**Protein levels in Arabidopsis thaliana Col-0 and chs5 seedlings inoculated with Actinacidiphila bryophytorum or A. cocklensis**

Axenic Arabidopsis thaliana seedlings, either wild-type Col-0 or the chs5 mutant, were inoculated at the seed stage with one of two soil actinobacteria, Actinacidiphila bryophytorum or Actinacidiphila cocklensis, or mock-inoculated, then grown in vitro for 24 days before whole seedlings were harvested. The chs5 mutant is defective in isoprenoid, phenylpropanoid and lipid synthesis and is colonized less efficiently by these bacteria. Its growth, unlike that of the wild type, is affected by inoculation. Each protein's level is shown across the six genotype and inoculation combinations.

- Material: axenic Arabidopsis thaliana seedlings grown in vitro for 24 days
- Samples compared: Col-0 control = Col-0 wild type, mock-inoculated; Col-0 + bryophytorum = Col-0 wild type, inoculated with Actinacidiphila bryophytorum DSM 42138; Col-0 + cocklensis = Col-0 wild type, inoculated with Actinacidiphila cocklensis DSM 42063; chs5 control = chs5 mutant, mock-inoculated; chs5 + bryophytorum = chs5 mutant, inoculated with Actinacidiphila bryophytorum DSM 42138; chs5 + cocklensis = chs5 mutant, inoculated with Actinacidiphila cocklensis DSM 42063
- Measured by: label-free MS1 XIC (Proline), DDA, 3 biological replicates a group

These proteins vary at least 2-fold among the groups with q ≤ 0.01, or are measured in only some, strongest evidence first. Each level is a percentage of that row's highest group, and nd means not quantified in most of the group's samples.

| gene | name | Col-0 control | Col-0 + bryophytorum | Col-0 + cocklensis | chs5 control | chs5 + bryophytorum | chs5 + cocklensis |
| --- | --- | --- | --- | --- | --- | --- | --- |
| ELIP2 | Early light-induced protein 2, chloroplastic | 13 | 13 | 10 | 27 | 100 | 53 |
| BG2 | Glucan endo-1,3-beta-glucosidase, acidic isoform | 100 | 49 | 66 | 11 | 9 | 3 |
| ELIP1 | Early light-induced protein 1, chloroplastic | 11 | nd | nd | 3 | 100 | 61 |
| At2g43590 | Endochitinase At2g43590 | 60 | 93 | 100 | 17 | 15 | 14 |
| JAL11 | Jacalin-related lectin 11 | 15 | 14 | 12 | 60 | 100 | 90 |
| PSAN | Photosystem I reaction center subunit N, chloroplastic | 90 | 97 | 100 | 64 | 28 | 27 |
| PSAF | Photosystem I reaction center subunit III, chloroplastic | 100 | 100 | 93 | 60 | 34 | 32 |
| AKR4C9 | NADPH-dependent aldo-keto reductase, chloroplastic | 100 | 93 | 97 | 51 | 29 | 31 |
| LLP | Lectin-like protein | 82 | 100 | 91 | 12 | 48 | 36 |
| At5g11580 | Regulator of chromosome condensation (RCC1) family protein | 41 | 18 | 53 | 65 | 100 | 87 |
| PSAH2 | Photosystem I reaction center subunit VI-2, chloroplastic | 100 | 83 | 71 | 47 | 26 | 29 |
| PSAH1 | Photosystem I reaction center subunit VI-1, chloroplastic | 100 | 83 | 72 | 48 | 26 | 29 |
| CAS | Calcium sensing receptor, chloroplastic | 100 | 98 | 90 | 53 | 35 | 46 |
| OVA3 | Glutamate--tRNA ligase, chloroplastic/mitochondrial | 17 | 13 | 12 | 100 | 21 | 17 |
| FD2 | Ferredoxin-2, chloroplastic | 49 | 28 | 100 | 17 | 10 | 13 |
| At2g21530 | SMAD/FHA domain-containing protein | 97 | 87 | 100 | 51 | 49 | 27 |
| ASN1 | Asparagine synthetase [glutamine-hydrolyzing] 1 | 83 | 15 | 31 | 47 | 97 | 100 |
| PSBR | Photosystem II 10 kDa polypeptide, chloroplastic | 100 | 97 | 90 | 69 | 32 | 28 |
| At4g16260 | Probable glucan endo-1,3-beta-glucosidase At4g16260 | 79 | 100 | 99 | 53 | 45 | 39 |
| At5g07030 | Eukaryotic aspartyl protease family protein | 87 | 100 | 94 | 54 | 41 | 48 |
| GSTU1 | Glutathione S-transferase U1 | 95 | 70 | 100 | 26 | 49 | 23 |
| CHI3 | Probable chalcone--flavanone isomerase 3 | 85 | 87 | 29 | 60 | 100 | 89 |
| At1g13930 | Nodulin-related protein 2 | 58 | 30 | 56 | 50 | 100 | 80 |
| At1g03680 | Thioredoxin M1, chloroplastic | 85 | 68 | 100 | 58 | 40 | 38 |
| At3g47070 | LOCATED IN: thylakoid, chloroplast thylakoid membrane, chloroplast, chloroplast envelope | 77 | 70 | 100 | 35 | 21 | 24 |
| LHCB4.1 | Chlorophyll a-b binding protein CP29.1, chloroplastic | 83 | 92 | 100 | 62 | 40 | 47 |
| PER70 | Peroxidase 70 | 44 | 95 | 100 | 91 | 22 | 23 |
| PSBQ1 | Oxygen-evolving enhancer protein 3-1, chloroplastic | 87 | 83 | 100 | 67 | 47 | 45 |
| At5g02160 | unknown protein | 92 | 68 | 100 | 79 | 23 | 51 |
| LHCB4.3 | Chlorophyll a-b binding protein CP29.3, chloroplastic | 100 | 94 | 83 | 58 | 42 | 48 |
| VHA-G1 | V-type proton ATPase subunit G1 | 20 | 28 | 100 | 88 | 34 | 30 |
| At5g19440 | NAD(P)-binding Rossmann-fold superfamily protein | 100 | 91 | 78 | 51 | 48 | 42 |
| At4g01870 | tolB protein-related | 86 | 97 | 100 | 52 | 40 | 41 |
| PNSL1 | Photosynthetic NDH subunit of lumenal location 1, chloroplastic | 90 | 100 | 66 | 50 | 31 | 27 |
| At2g44920 | Thylakoid lumenal 15 kDa protein 1, chloroplastic | 56 | 82 | 100 | 67 | 22 | 36 |
| psaC | Photosystem I iron-sulfur center | 86 | 89 | 100 | 67 | 43 | 41 |
| At2g43610 | Endochitinase At2g43610 | 49 | 100 | 91 | 51 | 35 | 41 |
| PSAL | Photosystem I reaction center subunit XI, chloroplastic | 100 | 98 | 88 | 60 | 44 | 36 |
| ATHX | Thioredoxin X, chloroplastic | 80 | 83 | 100 | 67 | 58 | 34 |
| PER45 | Peroxidase 45 | 87 | 97 | 100 | 66 | 46 | 31 |
| LTP1 | Non-specific lipid-transfer protein 1 | 67 | 90 | 100 | 82 | 57 | 35 |
| At5g44380 | Berberine bridge enzyme-like 24 | 69 | 100 | 77 | 25 | 63 | 21 |
| At4g01037 | Protein WHAT'S THIS FACTOR 1 homolog, chloroplastic | 36 | 35 | 50 | 74 | 99 | 100 |
| At5g46580 | Pentatricopeptide repeat-containing protein At5g46580, chloroplastic | 67 | 52 | 33 | 73 | 99 | 100 |
| PSAE1 | Photosystem I reaction center subunit IV A, chloroplastic | 90 | 100 | 93 | 66 | 44 | 51 |
| PSB27-1 | Photosystem II repair protein PSB27-H1, chloroplastic | 90 | 79 | 100 | 69 | 47 | 41 |
| petA | Cytochrome f | 96 | 100 | 98 | 68 | 42 | 62 |
| PAP1 | Probable plastid-lipid-associated protein 1, chloroplastic | 79 | 89 | 100 | 79 | 49 | 53 |
| PAP8 | Probable plastid-lipid-associated protein 8, chloroplastic | 100 | 28 | 38 | 26 | 21 | 22 |
| UGT75B1 | UDP-glycosyltransferase 75B1 | 100 | 89 | 85 | 51 | 41 | 43 |
| PAP2 | Probable plastid-lipid-associated protein 2, chloroplastic | 79 | 80 | 100 | 56 | 42 | 51 |
| petB | Cytochrome b6 | 96 | 100 | 84 | 58 | 40 | 51 |
| petD | Cytochrome b6-f complex subunit 4 | 88 | 47 | 100 | 54 | 30 | 24 |
| LHCA4 | Chlorophyll a-b binding protein 4, chloroplastic | 100 | 86 | 81 | 60 | 38 | 45 |
| PNSL3 | Photosynthetic NDH subunit of lumenal location 3, chloroplastic | 79 | 62 | 100 | 45 | 36 | 29 |
| AIR12 | Auxin-induced in root cultures protein 12 | 85 | 100 | 95 | 56 | 45 | 59 |
| LHCB3 | Chlorophyll a-b binding protein 3, chloroplastic | 100 | 98 | 94 | 62 | 44 | 53 |
| PSAG | Photosystem I reaction center subunit V, chloroplastic | 96 | 100 | 91 | 63 | 29 | 29 |
| PER71 | Peroxidase 71 | 32 | 57 | 73 | 45 | 100 | 83 |
| GRXC2 | Glutaredoxin-C2 | 89 | 74 | 100 | 72 | 46 | 41 |
| TRX5 | Thioredoxin H5 | 92 | 100 | 98 | 65 | 67 | 40 |
| At5g51010 | Rubredoxin-like superfamily protein | 99 | 91 | 100 | 88 | 48 | 44 |
| ndhN | NAD(P)H-quinone oxidoreductase subunit N, chloroplastic | 78 | 100 | 82 | 56 | 42 | 37 |
| rpoC2 | DNA-directed RNA polymerase subunit beta'' | 49 | 37 | 25 | 46 | 86 | 100 |
| petC | Cytochrome b6-f complex iron-sulfur subunit, chloroplastic | 100 | 87 | 92 | 63 | 42 | 47 |
| PSBQ2 | Oxygen-evolving enhancer protein 3-2, chloroplastic | 89 | 74 | 100 | 67 | 47 | 47 |
| ATX1 | Copper transport protein ATX1 | 88 | 100 | 95 | 98 | 50 | 32 |
| LHCB1.3 | Chlorophyll a-b binding protein 1, chloroplastic | 87 | 100 | 89 | 71 | 43 | 66 |
| ISPG | 4-hydroxy-3-methylbut-2-en-1-yl diphosphate synthase (ferredoxin), chloroplastic | 49 | 47 | 52 | 64 | 84 | 100 |
| PHOT1 | Phototropin-1 | 100 | 95 | 76 | 29 | 32 | 66 |
| LHCB4.2 | Chlorophyll a-b binding protein CP29.2, chloroplastic | 73 | 88 | 100 | 61 | 48 | 40 |
| CHLH | Magnesium-chelatase subunit ChlH, chloroplastic | 48 | 45 | 60 | 73 | 97 | 100 |
| DIR6 | Dirigent protein 6 | 99 | 100 | 80 | 54 | 32 | 27 |
| ChlADR2 | NADPH-dependent aldehyde reductase 2, chloroplastic | 85 | 90 | 100 | 57 | 36 | 36 |
| ASN2 | Asparagine synthetase [glutamine-hydrolyzing] 2 | 54 | 49 | 62 | 79 | 88 | 100 |
| AATP2 | ADP,ATP carrier protein 2, chloroplastic | 59 | 55 | 45 | 66 | 84 | 100 |
| At4g02530 | Thylakoid lumenal 16.5 kDa protein, chloroplastic | 81 | 65 | 100 | 58 | 48 | 36 |
| PPD6 | PsbP domain-containing protein 6, chloroplastic | 84 | 41 | 100 | 86 | 55 | 52 |
| LHCA3 | Photosystem I chlorophyll a/b-binding protein 3-1, chloroplastic | 86 | 92 | 100 | 63 | 38 | 50 |
| psaD1 | Photosystem I reaction center subunit II-1, chloroplastic | 90 | 100 | 93 | 66 | 44 | 55 |
| OVA2 | Isoleucine--tRNA ligase, chloroplastic/mitochondrial | 75 | 46 | 39 | 79 | 100 | 86 |
| RNJ | Ribonuclease J | 45 | 47 | 44 | 100 | 95 | 92 |
| ZEP | Zeaxanthin epoxidase, chloroplastic | 100 | 79 | 88 | 65 | 40 | 64 |
| At5g13450 | ATP synthase subunit O, mitochondrial | 90 | 57 | 100 | 60 | 66 | 33 |
| At2g43620 | Endochitinase At2g43620 | 47 | 86 | 100 | 39 | 61 | 47 |
| LHCA2 | Photosystem I chlorophyll a/b-binding protein 2, chloroplastic | 100 | 94 | 96 | 65 | 44 | 51 |
| MET1 | Protein MET1, chloroplastic | 95 | 87 | 100 | 69 | 49 | 53 |
| At3g59780 | Rhodanese/Cell cycle control phosphatase superfamily protein | 76 | 100 | 82 | 51 | 42 | 54 |
| At3g15360 | Thioredoxin M4, chloroplastic | 76 | 70 | 100 | 74 | 49 | 46 |
| At4g27700 | Rhodanese-like domain-containing protein 14, chloroplastic | 61 | 85 | 100 | 56 | 42 | 42 |
| PBP1 | PYK10-binding protein 1 | 53 | 50 | 53 | 65 | 100 | 78 |
| OHP1 | Light-harvesting complex-like protein OHP1, chloroplastic | 100 | 93 | 77 | 71 | 37 | 44 |
| TIF3C1 | Eukaryotic translation initiation factor 3 subunit C | 77 | 46 | 67 | 70 | 95 | 100 |
| ndhK | NAD(P)H-quinone oxidoreductase subunit K, chloroplastic | 82 | 100 | 92 | 68 | 40 | 51 |
| CORI3 | Cystine lyase CORI3 | 100 | 83 | 89 | 84 | 47 | 54 |
| PSAD2 | Photosystem I reaction center subunit II-2, chloroplastic | 88 | 100 | 94 | 66 | 44 | 56 |
| OEP161 | Outer envelope pore protein 16-1, chloroplastic | 95 | 99 | 96 | 100 | 62 | 38 |
| LHCB2.2 | Chlorophyll a-b binding protein 2.2, chloroplastic | 86 | 100 | 94 | 75 | 46 | 62 |
| LHCB2.4 | Chlorophyll a-b binding protein 2.4, chloroplastic | 86 | 100 | 94 | 75 | 46 | 62 |
| RPP1A | Large ribosomal subunit protein P1w | 100 | 57 | 87 | 46 | 62 | 40 |
| ATPD | ATP synthase subunit delta, chloroplastic | 98 | 95 | 100 | 72 | 50 | 52 |
| At1g75040 | Pathogenesis-related protein 5 | 80 | 97 | 100 | 56 | 59 | 48 |
| RER4 | Protein RETICULATA-RELATED 4, chloroplastic | 63 | 76 | 100 | 68 | 37 | 46 |
| CRRSP38 | Cysteine-rich repeat secretory protein 38 | 45 | 97 | 100 | 64 | 66 | 58 |
| MAP1B | Methionine aminopeptidase 1B, chloroplastic | 61 | 65 | 45 | 94 | 88 | 100 |
| CYP74A | Allene oxide synthase, chloroplastic | 87 | 78 | 100 | 86 | 45 | 55 |
| LOX2 | Lipoxygenase 2, chloroplastic | 93 | 63 | 100 | 73 | 45 | 47 |
| CAD1 | Probable cinnamyl alcohol dehydrogenase 1 | 89 | 100 | 90 | 69 | 54 | 47 |
| DGR2 | Protein DUF642 L-GALACTONO-1,4-LACTONE-RESPONSIVE GENE 2 | 74 | 97 | 100 | 79 | 46 | 64 |
| PRF2 | Profilin-2 | 100 | 94 | 95 | 87 | 70 | 50 |
| At1g71480 | Nuclear transport factor 2 (NTF2) family protein | 69 | 100 | 86 | 47 | 38 | 39 |
| AATP1 | ADP,ATP carrier protein 1, chloroplastic | 59 | 58 | 49 | 72 | 83 | 100 |
| TRXM2 | Thioredoxin M2, chloroplastic | 93 | 79 | 100 | 71 | 60 | 45 |
| PNSL4 | Photosynthetic NDH subunit of lumenal location 4, chloroplastic | 77 | 100 | 97 | 50 | 45 | 39 |
| APX1 | L-ascorbate peroxidase 1, cytosolic | 100 | 80 | 93 | 47 | 58 | 56 |
| At4g09040 | RNA-binding (RRM/RBD/RNP motifs) family protein | 46 | 57 | 68 | 81 | 95 | 100 |
| At1g02150 | Pentatricopeptide repeat-containing protein At1g02150 | 60 | 51 | 46 | 68 | 100 | 95 |
| AGP31 | Non-classical arabinogalactan protein 31 | 100 | 98 | 79 | 43 | 44 | 46 |
| FKBP13 | Peptidyl-prolyl cis-trans isomerase FKBP13, chloroplastic | 88 | 99 | 100 | 90 | 59 | 49 |
| AGAL1 | Alpha-galactosidase 1 | 67 | 85 | 100 | 75 | 47 | 70 |
| rps14 | Small ribosomal subunit protein uS14c | 43 | 75 | 63 | 95 | 100 | 81 |
| PER57 | Peroxidase 57 | 100 | 92 | 72 | 53 | 42 | 43 |
| PPD3 | PsbP domain-containing protein 3, chloroplastic | 88 | 93 | 100 | 63 | 58 | 44 |
| AKHSDH2 | Bifunctional aspartokinase/homoserine dehydrogenase 2, chloroplastic | 49 | 48 | 65 | 70 | 98 | 100 |
| TRN1 | Transportin-1 | 63 | 47 | 61 | 60 | 77 | 100 |
| CP12-1 | Calvin cycle protein CP12-1, chloroplastic | 74 | 45 | 100 | 58 | 68 | 61 |
| At3g02730 | Thioredoxin F1, chloroplastic | 72 | 83 | 100 | 82 | 51 | 48 |
| TWN2 | Valine--tRNA ligase, mitochondrial 1 | 88 | 65 | 49 | 74 | 91 | 100 |
| GLL22 | GDSL esterase/lipase 22 | 79 | 100 | 83 | 48 | 71 | 59 |
| DEGP2 | Protease Do-like 2, chloroplastic | 48 | 51 | 73 | 68 | 90 | 100 |

Photosystem I and II subunits (PSAF, PSAN, PSAH1/2, PSBR) and chlorophyll a/b-binding proteins are lower in chs5 than in Col-0, most clearly in inoculated chs5 seedlings. The stress-induced early light-induced proteins ELIP1 and ELIP2 peak in chs5 inoculated with A. bryophytorum, and ELIP1 was not detected in inoculated Col-0. The defence-related acidic beta-1,3-glucanase BG2 and an endochitinase are higher in the Col-0 groups. Inoculation changes chs5 growth, so some differences in the mutant may reflect seedling size or developmental state rather than direct bacterial signalling.